Protein levels in conditional Ku70 knockout TREx-293 human cells with and without doxycycline over seven days

Human TREx-293 cells, derived from HEK293, had their endogenous Ku70 (XRCC6) gene knocked out by CRISPR/Cas9. They survive on an HA-tagged Ku70 transgene expressed only while doxycycline is in the medium. Ku70 and Ku80 form the Ku heterodimer, which binds broken DNA ends in non-homologous end joining and also acts at telomeres. Whole-cell proteomes were compared at days 4, 6 and 7 between cells kept on doxycycline and cells from which it was withdrawn, when Ku70 is progressively lost and the cells approach loss of viability. Contrary to the usual view that Ku is essential for telomere maintenance or DNA repair, the cells lost viability without significant telomere shortening or lethal DNA damage, suggesting Ku's essential role lies elsewhere.

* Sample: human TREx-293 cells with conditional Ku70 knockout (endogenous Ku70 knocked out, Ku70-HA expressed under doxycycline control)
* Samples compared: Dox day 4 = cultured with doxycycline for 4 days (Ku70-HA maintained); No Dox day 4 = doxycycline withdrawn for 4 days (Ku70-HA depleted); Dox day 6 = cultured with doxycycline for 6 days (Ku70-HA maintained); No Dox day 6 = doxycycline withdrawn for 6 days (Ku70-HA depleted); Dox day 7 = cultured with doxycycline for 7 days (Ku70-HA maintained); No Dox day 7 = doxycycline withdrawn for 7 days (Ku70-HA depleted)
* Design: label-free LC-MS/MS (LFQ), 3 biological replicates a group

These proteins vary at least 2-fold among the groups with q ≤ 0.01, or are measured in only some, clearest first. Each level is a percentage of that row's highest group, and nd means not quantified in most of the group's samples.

gene_name	Dox day 4	No Dox day 4	Dox day 6	No Dox day 6	Dox day 7	No Dox day 7
XRCC5	89	48	96	19	100	12
XRCC6	99	46	92	17	100	14
EIF3B	92	89	96	53	100	41
PDCD4	53	47	61	29	100	15
PCM1	100	96	100	48	80	37
SLC39A7	68	nd	100	46	nd	nd
MYO6	91	91	97	57	100	45

Ku70 and its partner Ku80 (XRCC5) decline together and progressively after doxycycline withdrawal, which fits Ku80 being unstable without Ku70. By days 6 and 7 without doxycycline, EIF3B, PDCD4, MYO6 and PCM1 are also lower than in the matched doxycycline controls, while their changes at day 4 are small. All samples come from a single knockout clone, and the cells begin detaching by day 8, so the late changes may partly reflect declining viability rather than direct loss of Ku function.